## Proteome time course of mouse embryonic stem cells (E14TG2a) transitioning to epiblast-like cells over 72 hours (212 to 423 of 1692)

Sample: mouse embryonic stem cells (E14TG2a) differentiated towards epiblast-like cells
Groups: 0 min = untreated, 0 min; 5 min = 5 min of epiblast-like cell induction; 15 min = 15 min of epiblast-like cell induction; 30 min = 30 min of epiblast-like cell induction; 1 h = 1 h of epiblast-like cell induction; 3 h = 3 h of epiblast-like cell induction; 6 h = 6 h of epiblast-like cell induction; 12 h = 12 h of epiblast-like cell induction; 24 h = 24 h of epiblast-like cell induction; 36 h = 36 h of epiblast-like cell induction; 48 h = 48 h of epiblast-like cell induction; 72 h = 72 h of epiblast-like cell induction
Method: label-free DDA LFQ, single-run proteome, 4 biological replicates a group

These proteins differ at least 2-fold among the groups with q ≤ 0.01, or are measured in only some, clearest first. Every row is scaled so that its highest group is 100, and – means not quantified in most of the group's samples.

| Gene | 0 min | 5 min | 15 min | 30 min | 1 h | 3 h | 6 h | 12 h | 24 h | 36 h | 48 h | 72 h |
| --- | --- | --- | --- | --- | --- | --- | --- | --- | --- | --- | --- | --- |
| Lama5 | 9 | 9 | 6 | 5 | 6 | 10 | 11 | 23 | 25 | 74 | 100 | 100 |
| Map1a | 27 | 21 | 22 | 13 | 20 | 18 | 23 | 37 | 36 | 77 | 100 | 65 |
| Mtm1 | 100 | 92 | 82 | 88 | 79 | 85 | 87 | 73 | 43 | 11 | – | – |
| Cd9 | 98 | 85 | 89 | 85 | 61 | 90 | 82 | 100 | 50 | 32 | 22 | 13 |
| M1ap | 73 | 76 | 82 | 100 | 100 | 92 | 73 | 48 | 28 | 13 | 20 | 14 |
| Lefty1 | 14 | 9 | 9 | 18 | 21 | 16 | 15 | 27 | 58 | 100 | 98 | 80 |
| Idh1 | 94 | 98 | 94 | 99 | 100 | 98 | 95 | 85 | 77 | 52 | 42 | 36 |
| Ca4 | 2 | – | – | – | – | – | – | – | – | 9 | 44 | 100 |
| Tbx3 | 94 | 87 | 88 | 84 | 100 | 96 | 70 | 62 | 10 | – | – | – |
| Qser1 | 20 | 15 | 18 | 14 | 15 | 12 | 16 | 24 | 46 | 100 | 87 | 70 |
| Zic2 | 20 | 25 | 24 | 24 | 32 | 45 | 45 | 45 | 78 | 88 | 90 | 100 |
| Tanc1 | 86 | 82 | 82 | 79 | 87 | 77 | 83 | 95 | 100 | 78 | 43 | 16 |
| Nid1 | 83 | 77 | 77 | 70 | 76 | 100 | 94 | 78 | 24 | 8 | 12 | 12 |
| Cgnl1 | – | 3 | 4 | – | – | 6 | – | 11 | 40 | 100 | 73 | 44 |
| L1td1 | 34 | 32 | 33 | 36 | 34 | 36 | 46 | 75 | 100 | 78 | 62 | 59 |
| Gldc | 35 | 33 | 33 | 28 | 25 | 31 | 30 | 31 | 37 | 51 | 73 | 100 |
| Mlec | 97 | 96 | 100 | 97 | 99 | 95 | 91 | 76 | 60 | 44 | 37 | 33 |
| Tcea3 | 62 | 61 | 57 | 61 | 55 | 53 | 47 | 80 | 100 | 82 | 58 | 23 |
| Tead1 | 85 | 80 | 90 | 69 | 78 | 85 | 100 | 61 | 36 | 12 | 18 | 41 |
| Bag3 | 92 | 93 | 91 | 100 | 98 | 98 | 96 | 97 | 81 | 59 | 42 | 31 |
| Tcl1a | 100 | 94 | 94 | 74 | 77 | 89 | 80 | 51 | 32 | 14 | 8 | – |
| Epha2 | 42 | 40 | 37 | 43 | 47 | 75 | 93 | 100 | 91 | 70 | 51 | 26 |
| Myo18a | 93 | 100 | 93 | 92 | 94 | 95 | 89 | 92 | 83 | 32 | 17 | 38 |
| Pnp | 27 | 25 | 26 | 30 | 28 | 32 | 44 | 80 | 100 | 84 | 73 | 51 |
| Galnt2 | 91 | 87 | 85 | 100 | 95 | 77 | 68 | 77 | 45 | 26 | 12 | 17 |
| Tmem181a | 70 | 100 | 94 | 91 | 100 | 89 | 76 | 39 | 21 | 16 | 26 | 34 |
| Cdh3 | 11 | 8 | 8 | 39 | 21 | 13 | 12 | 64 | 100 | 23 | 18 | 28 |
| Arhgap32 | 34 | 23 | 19 | 24 | 27 | 30 | 59 | 99 | 100 | 52 | 33 | 23 |
| Sptbn2 | 10 | 5 | 5 | 8 | 11 | 7 | 12 | 4 | 3 | 3 | 7 | 100 |
| Znf532 | 24 | 20 | 23 | 19 | 18 | 15 | 36 | 65 | 85 | 100 | 99 | 80 |
| Grsf1 | 75 | 85 | 86 | 96 | 100 | 96 | 87 | 74 | 56 | 42 | 37 | 31 |
| Kdm3b | 97 | 97 | 96 | 99 | 100 | 94 | 90 | 83 | 60 | 44 | 36 | 37 |
| Ckap4 | 93 | 88 | 95 | 91 | 100 | 91 | 86 | 85 | 81 | 62 | 50 | 33 |
| H2bu2/H2bc26/H2bc21 | 15 | 13 | 19 | 13 | 12 | 16 | 19 | 11 | 15 | 29 | 58 | 100 |
| Cdyl2 | 100 | 95 | 95 | 59 | 60 | 93 | 65 | 64 | 42 | 20 | 15 | – |
| Kank2 | 100 | 98 | 86 | 90 | 90 | 79 | 58 | 69 | 71 | 43 | 35 | 29 |
| Dip2b | 10 | 12 | 8 | 5 | 17 | 9 | 10 | 14 | 23 | 30 | 41 | 100 |
| Map1b | 41 | 40 | 40 | 36 | 36 | 41 | 39 | 38 | 48 | 79 | 100 | 95 |
| Psat1 | 46 | 44 | 45 | 35 | 35 | 46 | 48 | 37 | 30 | 24 | 38 | 100 |
| Ech1 | 100 | 95 | 93 | 89 | 86 | 87 | 91 | 89 | 85 | 70 | 47 | 24 |
| Gna13 | 99 | 92 | 100 | 86 | 87 | 89 | 80 | 76 | 53 | 32 | 15 | 19 |
| Myo5a | 10 | 14 | 9 | 8 | 6 | 12 | 11 | 13 | 18 | 39 | 45 | 100 |
| Fbp2 | 87 | 83 | 74 | 94 | 100 | 65 | 75 | 78 | 58 | 8 | 12 | 8 |
| Pfkl | 39 | 37 | 38 | 39 | 37 | 39 | 33 | 30 | 37 | 43 | 73 | 100 |
| Decr1 | 87 | 100 | 91 | 79 | 77 | 92 | 86 | 73 | 52 | 30 | 23 | 44 |
| Eef1akmt1 | 26 | 26 | 24 | 28 | 26 | 25 | 25 | 21 | 38 | 88 | 100 | 90 |
| Acp6 | 89 | 89 | 95 | 99 | 97 | 88 | 90 | 88 | 100 | 80 | 57 | 29 |
| Anxa3 | 12 | 7 | 6 | 8 | 8 | 10 | 17 | 60 | 100 | 79 | 29 | 26 |
| Kdm1b | 88 | 84 | 84 | 100 | 96 | 83 | 67 | 67 | 63 | 32 | 27 | 22 |
| Slc7a3 | 27 | 21 | 22 | 21 | 17 | 27 | 38 | 64 | 99 | 100 | 80 | 77 |
| P3h1 | 79 | 85 | 100 | 92 | 94 | 80 | 78 | 74 | 65 | 47 | 32 | 11 |
| Bcl2l14 | 95 | 97 | 100 | 91 | 97 | 78 | 86 | 77 | 49 | 19 | 27 | 19 |
| Me1 | 82 | 79 | 74 | 92 | 90 | 82 | 100 | 88 | 64 | 49 | 43 | 29 |
| Zfp600 | 69 | 71 | 70 | 61 | 65 | 63 | 65 | 72 | 100 | 93 | 67 | 23 |
| Actn1 | 96 | 93 | 92 | 100 | 97 | 98 | 90 | 86 | 66 | 43 | 41 | 50 |
| Dpysl5 | 14 | 14 | 16 | 14 | 11 | 11 | 15 | 8 | 7 | 7 | 12 | 100 |
| Rpp25 | 96 | 99 | 93 | 100 | 91 | 90 | 90 | 69 | 53 | 42 | 34 | 27 |
| Slfn9 | 34 | 32 | 32 | 31 | 29 | 29 | 30 | 28 | 51 | 99 | 100 | 32 |
| Dbn1 | 3 | 2 | 2 | 2 | 9 | 4 | 4 | 2 | 2 | 8 | 35 | 100 |
| Rbpj | 34 | 37 | 39 | 40 | 37 | 41 | 51 | 83 | 100 | 70 | 50 | 29 |
| Tmppe | 76 | 86 | 100 | 76 | 77 | 73 | 74 | 56 | 50 | 34 | 29 | 23 |
| Nceh1 | 81 | 89 | 100 | 84 | 91 | 80 | 65 | 60 | 42 | 27 | 27 | 30 |
| Sorl1 | 98 | 90 | 100 | 68 | 63 | 96 | 95 | 79 | 52 | 15 | 21 | 25 |
| Aurkb | 33 | 29 | 29 | 28 | 24 | 36 | 48 | 49 | 79 | 100 | 100 | 91 |
| Gja1 | – | – | – | – | – | – | 7 | 12 | 27 | 74 | 65 | 100 |
| Sun2 | 83 | 92 | 100 | 88 | 79 | 99 | 96 | 87 | 70 | 37 | 19 | 20 |
| Nefm | 32 | 32 | 30 | 34 | 35 | 58 | 100 | 68 | 47 | 28 | 16 | 14 |
| Ldha | 39 | 40 | 40 | 41 | 40 | 39 | 36 | 29 | 38 | 59 | 90 | 100 |
| Fzd7 | 21 | 10 | 11 | 15 | 9 | 14 | 18 | 29 | 66 | 100 | 93 | 97 |
| Snx6 | 96 | 100 | 95 | 94 | 94 | 98 | 93 | 83 | 61 | 35 | 38 | 42 |
| Zfp36l2 | 18 | 17 | 19 | 14 | 18 | 41 | 36 | 29 | 39 | 100 | 76 | 47 |
| Hells | 40 | 43 | 41 | 46 | 42 | 40 | 46 | 56 | 76 | 100 | 91 | 54 |
| Tubb2b | 82 | 85 | 85 | 100 | 92 | 87 | 78 | 76 | 73 | 55 | 43 | 28 |
| Asb6 | 25 | 18 | 22 | 24 | 24 | 27 | 37 | 45 | 48 | 100 | 61 | 36 |
| Add3 | 96 | 100 | 100 | 99 | 97 | 86 | 73 | 72 | 57 | 33 | 21 | 32 |
| Grhl2 | – | 5 | 5 | – | 8 | 14 | – | 5 | 54 | 100 | 96 | 58 |
| Nes | 12 | 13 | 8 | 14 | 12 | 13 | 14 | 18 | 13 | 7 | 14 | 100 |
| Sh3gl2 | 100 | 93 | 98 | 98 | 85 | 87 | 84 | 78 | 66 | 33 | 12 | 14 |
| Gla | 100 | 94 | 98 | 76 | 58 | 81 | 71 | 62 | 32 | 17 | 14 | 28 |
| Ppt1 | 84 | 89 | 84 | 89 | 96 | 100 | 83 | 49 | 40 | 29 | 23 | 25 |
| Alg13 | 100 | 98 | 94 | 90 | 89 | 93 | 74 | 52 | 52 | 44 | 40 | 27 |
| Fn1 | 28 | 24 | 24 | 57 | 61 | 94 | 100 | 97 | 56 | 29 | 17 | 16 |
| Ctsl | 87 | 91 | 88 | 100 | 93 | 88 | 75 | 41 | 23 | 15 | 27 | 52 |
| Pck2 | 50 | 49 | 52 | 33 | 33 | 50 | 45 | 34 | 26 | 15 | 35 | 100 |
| Aldh9a1 | 31 | 29 | 28 | 30 | 30 | 29 | 28 | 26 | 30 | 39 | 57 | 100 |
| Slc1a4 | 25 | 26 | 26 | 16 | 12 | 18 | 14 | 9 | 6 | 10 | 39 | 100 |
| Dock1 | 93 | 94 | 84 | 80 | 88 | 100 | 86 | 68 | 55 | 39 | 21 | 40 |
| Ctsc | 98 | 98 | 89 | 84 | 100 | 96 | 90 | 55 | 30 | 24 | 20 | 48 |
| Rps6ka6 | 5 | 26 | 14 | 16 | 18 | 13 | 15 | 22 | 49 | 70 | 100 | 88 |
| Jmjd1c | 35 | 37 | 42 | 44 | 39 | 44 | 61 | 73 | 89 | 96 | 92 | 100 |
| Eif4g3 | 42 | 32 | 40 | 31 | 28 | 23 | 24 | 22 | 6 | 8 | 15 | 100 |
| Hexb | 91 | 89 | 100 | 87 | 83 | 83 | 74 | 59 | 57 | 35 | 27 | 20 |
| Bin1 | 20 | 21 | 21 | 30 | 22 | 21 | 18 | 29 | 99 | 100 | 93 | 57 |
| Phgdh | 39 | 34 | 35 | 27 | 28 | 35 | 35 | 33 | 30 | 32 | 53 | 100 |
| Slc25a20 | 90 | 96 | 100 | 85 | 88 | 77 | 74 | 67 | 43 | 24 | 21 | 8 |
| Acads | 90 | 98 | 100 | 88 | 79 | 93 | 87 | 79 | 67 | 44 | 38 | 35 |
| Acsl1 | 95 | 99 | 100 | 98 | 95 | 95 | 85 | 83 | 68 | 47 | 37 | 29 |
| Limd2 | – | – | 8 | – | – | 8 | 6 | 9 | 18 | 36 | 54 | 100 |
| Atad1 | 34 | 36 | 38 | 33 | 37 | 38 | 37 | 44 | 51 | 71 | 88 | 100 |
| Klhl22 | 78 | 83 | 76 | 88 | 89 | 76 | 86 | 100 | 76 | 49 | 32 | 34 |
| Terf2 | 82 | 77 | 100 | 88 | 83 | 86 | 65 | 50 | 35 | 13 | 15 | 13 |
| Bcat1 | 85 | 89 | 82 | 100 | 98 | 90 | 86 | 79 | 60 | 46 | 42 | 33 |
| Cdh1 | 31 | 31 | 27 | 24 | 27 | 42 | 56 | 69 | 84 | 92 | 97 | 100 |
| Ca13 | 72 | 81 | 84 | 74 | 100 | 83 | 58 | 57 | 35 | 16 | 14 | 22 |
| Niban1 | 92 | 90 | 84 | 81 | 88 | 93 | 100 | 86 | 66 | 34 | 27 | 44 |
| E2f4 | 32 | 32 | 30 | 33 | 30 | 33 | 44 | 62 | 85 | 100 | 88 | 74 |
| Dpysl3 | 20 | 27 | 25 | 11 | 14 | 17 | 20 | 22 | 64 | 97 | 67 | 100 |
| Dpp7 | 95 | 98 | 99 | 73 | 91 | 92 | 100 | 64 | 42 | 22 | 16 | 40 |
| Emc8 | 41 | 40 | 39 | 39 | 37 | 40 | 44 | 54 | 73 | 92 | 100 | 78 |
| Mgmt | 75 | 83 | 86 | 77 | 61 | 80 | 70 | 76 | 100 | 45 | 18 | 15 |
| Atp6ap1 | 90 | 88 | 95 | 87 | 79 | 100 | 78 | 59 | 48 | 43 | 32 | 32 |
| Plxnb2 | 91 | 100 | 90 | 86 | 80 | 85 | 82 | 67 | 50 | 21 | 23 | 58 |
| Tasor2 | 9 | 9 | 6 | 19 | 15 | 29 | 10 | 16 | 12 | 72 | 66 | 100 |
| Lmo7 | 29 | 28 | 21 | 33 | 32 | 33 | 38 | 81 | 100 | 46 | 21 | 10 |
| Pfkm | 38 | 36 | 37 | 38 | 35 | 39 | 37 | 52 | 91 | 99 | 92 | 100 |
| Jarid2 | 46 | 39 | 45 | 48 | 51 | 58 | 76 | 100 | 98 | 82 | 46 | 32 |
| Prrc2b | 100 | 98 | 93 | 100 | 100 | 99 | 98 | 78 | 58 | 53 | 44 | 36 |
| Fryl | 85 | 84 | 88 | 79 | 82 | 94 | 98 | 100 | 76 | 35 | 28 | 19 |
| Glipr2 | 28 | 25 | 20 | 16 | 14 | 23 | 23 | 21 | 22 | 28 | 54 | 100 |
| Etv5 | 50 | 54 | 50 | 63 | 76 | 100 | 93 | 65 | 69 | 63 | 18 | 19 |
| Itpr3 | 99 | 98 | 100 | 91 | 86 | 84 | 98 | 94 | 78 | 46 | 24 | 20 |
| Dohh | 37 | 34 | 35 | 41 | 39 | 37 | 42 | 54 | 74 | 100 | 84 | 51 |
| Dock6 | 93 | 93 | 94 | 98 | 100 | 93 | 87 | 81 | 71 | 42 | 32 | 21 |
| Podxl | – | – | – | 14 | – | – | 7 | 9 | 16 | 74 | 92 | 100 |
| Dhdh | 22 | 20 | 22 | 17 | 18 | 19 | 18 | 15 | 33 | 51 | 74 | 100 |
| Aldh18a1 | 71 | 74 | 80 | 62 | 62 | 80 | 70 | 55 | 40 | 28 | 49 | 100 |
| Klhdc3 | 23 | 18 | 26 | 20 | 14 | 25 | 28 | 47 | 56 | 100 | 58 | 41 |
| Ccnd1 | 11 | 10 | 5 | 6 | 8 | 6 | 5 | 13 | 100 | 63 | 8 | 8 |
| Fkbp15 | 87 | 100 | 80 | 79 | 80 | 83 | 81 | 75 | 67 | 62 | 31 | 22 |
| Tpbg | 33 | 32 | 28 | 29 | 36 | 65 | 100 | 43 | 22 | 12 | 15 | 21 |
| Ube2k | 42 | 42 | 42 | 46 | 46 | 42 | 44 | 42 | 53 | 81 | 100 | 95 |
| Nlrc4 | 39 | 43 | 51 | 30 | 42 | 44 | 53 | 32 | 84 | 100 | 60 | 8 |
| Mybl2 | 46 | 43 | 40 | 43 | 43 | 54 | 60 | 100 | 51 | 32 | 16 | 9 |
| Myo1e | 86 | 82 | 85 | 85 | 90 | 87 | 100 | 89 | 69 | 40 | 36 | 48 |
| Sh3rf1 | – | – | – | – | – | 100 | – | – | 2 | – | – | – |
| Gm2a | 77 | 90 | 84 | 80 | 74 | 100 | 82 | 59 | 49 | 21 | 18 | 17 |
| Atad2b | 93 | 92 | 100 | 92 | 97 | 100 | 97 | 79 | 54 | 34 | 30 | 38 |
| Atp1b1 | 97 | 93 | 94 | 96 | 99 | 100 | 95 | 86 | 66 | 49 | 39 | 31 |
| Sod2 | 86 | 91 | 100 | 84 | 95 | 96 | 87 | 76 | 57 | 42 | 37 | 29 |
| Peg3 | 12 | 11 | 10 | 5 | 6 | 3 | 4 | 17 | 33 | 100 | 89 | 28 |
| Zbtb44 | 73 | 53 | 59 | 67 | 63 | 73 | 100 | 61 | 40 | 14 | 9 | 14 |
| Baiap2 | 82 | 80 | 74 | 78 | 69 | 98 | 100 | 88 | 62 | 39 | 27 | 21 |
| Lactb2 | 89 | 95 | 98 | 99 | 98 | 100 | 85 | 81 | 56 | 34 | 36 | 35 |
| Hmgcr | 27 | 19 | 24 | 31 | 37 | 32 | 72 | 79 | 97 | 100 | 54 | 48 |
| Ptbp3 | 87 | 92 | 90 | 85 | 84 | 92 | 100 | 94 | 66 | 39 | 34 | 36 |
| Acot13 | 63 | 69 | 71 | 47 | 52 | 62 | 52 | 44 | 27 | 14 | 18 | 100 |
| Chmp4c | 98 | 88 | 83 | 100 | 87 | 85 | 92 | 94 | 69 | 18 | 17 | 28 |
| Ube2s | 28 | 30 | 28 | 40 | 39 | 38 | 44 | 49 | 67 | 100 | 53 | 29 |
| Baz2b | 91 | 81 | 95 | 61 | 68 | 100 | 84 | 72 | 46 | 20 | – | 14 |
| Ncam1 | 100 | 86 | 69 | 41 | 45 | 60 | 68 | 36 | 28 | 11 | 15 | 12 |
| Acaa2 | 100 | 99 | 100 | 97 | 99 | 97 | 95 | 100 | 99 | 66 | 54 | 34 |
| Tax1bp1 | 22 | 15 | 12 | 16 | 18 | 38 | 49 | 60 | 45 | 100 | 59 | 55 |
| Hmox1 | 26 | 26 | 29 | 33 | 27 | 43 | 39 | 39 | 54 | 100 | 64 | 34 |
| Tet2 | 90 | 85 | 96 | 83 | 99 | 100 | 79 | 81 | 56 | 12 | 10 | 9 |
| Capg | 13 | 15 | 14 | 10 | 15 | 13 | 17 | 30 | 36 | 21 | 34 | 100 |
| Septin6 | 27 | 22 | 25 | 27 | 33 | 29 | 26 | 30 | 32 | 46 | 85 | 100 |
| Agk | 99 | 99 | 100 | 91 | 92 | 93 | 86 | 72 | 56 | 41 | 36 | 33 |
| Dglucy | 100 | 93 | 90 | 94 | 89 | 90 | 78 | 72 | 87 | 67 | 40 | 19 |
| Ssbp3 | 35 | 25 | 23 | 25 | 27 | 30 | 35 | 38 | 53 | 75 | 100 | 93 |
| Rpp25l | 33 | 30 | 32 | 35 | 37 | 28 | 48 | 56 | 81 | 93 | 100 | 94 |
| Lgals3 | 43 | 49 | 46 | 50 | 45 | 49 | 86 | 97 | 100 | 65 | 45 | 13 |
| Eno3 | 25 | 16 | 24 | 20 | 21 | 19 | 17 | 21 | 53 | 100 | 87 | 74 |
| Aldoc | 100 | 89 | 85 | 80 | 77 | 94 | 84 | 61 | 54 | 13 | 36 | 92 |
| Cast | 75 | 85 | 81 | 100 | 91 | 96 | 82 | 84 | 79 | 51 | 43 | 32 |
| Ajuba | 29 | 30 | 28 | 36 | 32 | 43 | 51 | 72 | 92 | 99 | 100 | 81 |
| Crip2 | 31 | 32 | 32 | 33 | 34 | 29 | 29 | 34 | 53 | 79 | 98 | 100 |
| Ppic | 100 | 90 | 94 | 88 | 86 | 81 | 79 | 72 | 54 | 39 | 31 | 28 |
| Zcchc3 | 25 | 25 | 25 | 25 | 27 | 32 | 28 | 28 | 34 | 66 | 78 | 100 |
| Slc27a2 | 23 | 21 | 17 | 19 | 18 | 17 | 21 | 21 | 32 | 26 | 37 | 100 |
| S100a11 | 81 | 79 | 76 | 100 | 91 | 95 | 92 | 80 | 84 | 50 | 34 | 23 |
| Pycr1 | 76 | 85 | 92 | 69 | 63 | 80 | 76 | 61 | 47 | 20 | 41 | 100 |
| Prmt3 | 40 | 39 | 36 | 43 | 43 | 42 | 35 | 55 | 70 | 95 | 100 | 92 |
| Fam107b | 48 | 50 | 48 | 39 | 50 | 86 | 100 | 58 | 42 | 18 | 24 | 42 |
| Rnf181 | 92 | 92 | 84 | 91 | 87 | 86 | 81 | 100 | 76 | 60 | 38 | 25 |
| Txnip | 36 | 25 | 20 | 15 | 16 | 39 | 61 | 77 | 56 | 42 | 61 | 100 |
| Dlg5 | 68 | 89 | 52 | 69 | 65 | 100 | 90 | 72 | 57 | 21 | 14 | 13 |
| Tpm1 | 8 | 10 | 10 | 7 | 10 | 8 | 9 | 9 | 12 | 20 | 25 | 100 |
| Basp1 | 31 | 27 | 27 | 33 | 35 | 31 | 33 | 57 | 83 | 100 | 88 | 78 |
| Asns | 96 | 95 | 95 | 88 | 91 | 100 | 97 | 87 | 74 | 48 | 38 | 52 |
| Rreb1 | 89 | 93 | 100 | 68 | 87 | 80 | 81 | 72 | 86 | 15 | 14 | 20 |
| Thop1 | 49 | 52 | 49 | 48 | 47 | 48 | 46 | 49 | 55 | 68 | 90 | 100 |
| Ctsb | 90 | 99 | 100 | 80 | 88 | 95 | 85 | 75 | 52 | 34 | 28 | 25 |
| Rrm2 | 40 | 40 | 38 | 47 | 43 | 50 | 49 | 63 | 86 | 100 | 70 | 46 |
| Arih2 | 82 | 83 | 75 | 98 | 100 | 89 | 84 | 72 | 55 | 40 | 32 | 31 |
| Rnpep | 100 | 98 | 100 | 94 | 97 | 98 | 91 | 79 | 65 | 36 | 39 | 73 |
| Map2k6 | 93 | 99 | 100 | 78 | 91 | 95 | 84 | 64 | 46 | 21 | 17 | 21 |
| Apmap | 92 | 84 | 93 | 100 | 85 | 97 | 90 | 89 | 69 | 53 | 40 | 31 |
| Dido1 | 69 | 64 | 70 | 77 | 74 | 78 | 79 | 100 | 98 | 88 | 62 | 40 |
| Pak1 | 29 | 33 | 29 | 30 | 34 | 30 | 31 | 45 | 77 | 100 | 88 | 76 |
| Gm10324 | 69 | 68 | 72 | 65 | 64 | 64 | 67 | 75 | 90 | 100 | 77 | 20 |
| Stx3 | 36 | 37 | 30 | 27 | 28 | 38 | 43 | 41 | 52 | 83 | 100 | 87 |
| Hdhd5 | 95 | 98 | 100 | 94 | 93 | 89 | 91 | 76 | 61 | 41 | 38 | 41 |
| Ptk7 | 43 | 41 | 39 | 40 | 38 | 33 | 34 | 41 | 62 | 85 | 100 | 96 |
| Map4 | 100 | 100 | 97 | 93 | 97 | 98 | 98 | 86 | 78 | 60 | 53 | 44 |
| Rrn3 | 33 | 34 | 32 | 38 | 40 | 51 | 58 | 60 | 70 | 100 | 50 | 37 |
| Nup62cl | 47 | 47 | 47 | 59 | 52 | 60 | 68 | 100 | 96 | 46 | 20 | – |
| Cyria | 12 | 22 | 19 | 22 | 23 | 19 | 19 | 31 | 63 | 84 | 100 | 64 |
| Galk1 | 36 | 37 | 35 | 39 | 37 | 39 | 35 | 36 | 47 | 59 | 83 | 100 |
| Plekhg5 | 70 | 63 | 65 | 58 | 65 | 64 | 80 | 100 | 73 | 27 | 37 | 22 |
| Dsp | 38 | 30 | 30 | 16 | 17 | 47 | 100 | 35 | 11 | 13 | 29 | 10 |
| Dnase2 | 58 | 100 | 74 | 55 | 63 | 51 | 37 | 22 | 22 | 13 | 14 | – |
| Fry | 99 | 100 | 98 | 90 | 81 | 79 | 72 | 34 | 23 | 16 | – | – |
| Psph | 58 | 57 | 60 | 50 | 48 | 62 | 63 | 46 | 41 | 27 | 47 | 100 |
| Slc3a2 | 46 | 46 | 44 | 38 | 34 | 40 | 40 | 45 | 53 | 58 | 77 | 100 |
| Scml2 | 94 | 94 | 94 | 97 | 99 | 99 | 94 | 100 | 88 | 83 | 70 | 20 |
| Kpna2 | 38 | 35 | 34 | 43 | 46 | 45 | 53 | 59 | 83 | 100 | 86 | 67 |
| Arhgef10l | 90 | 95 | 80 | 100 | 90 | 94 | 82 | 51 | 27 | – | – | 31 |
| Smtnl2 | 75 | 77 | 83 | 100 | 98 | 67 | 61 | 49 | 22 | 7 | 8 | 26 |
| Spta1 | 13 | 14 | 6 | 17 | 18 | 12 | 14 | 6 | 7 | 100 | 39 | 8 |
| Septin9 | 100 | 98 | 99 | 95 | 92 | 97 | 97 | 85 | 70 | 44 | 43 | 52 |
| Dsg2 | 100 | 89 | 94 | 65 | 74 | 69 | 84 | 85 | 48 | 17 | 12 | 57 |
| Phlda2 | – | – | – | – | – | 56 | 100 | 41 | – | – | 21 | 7 |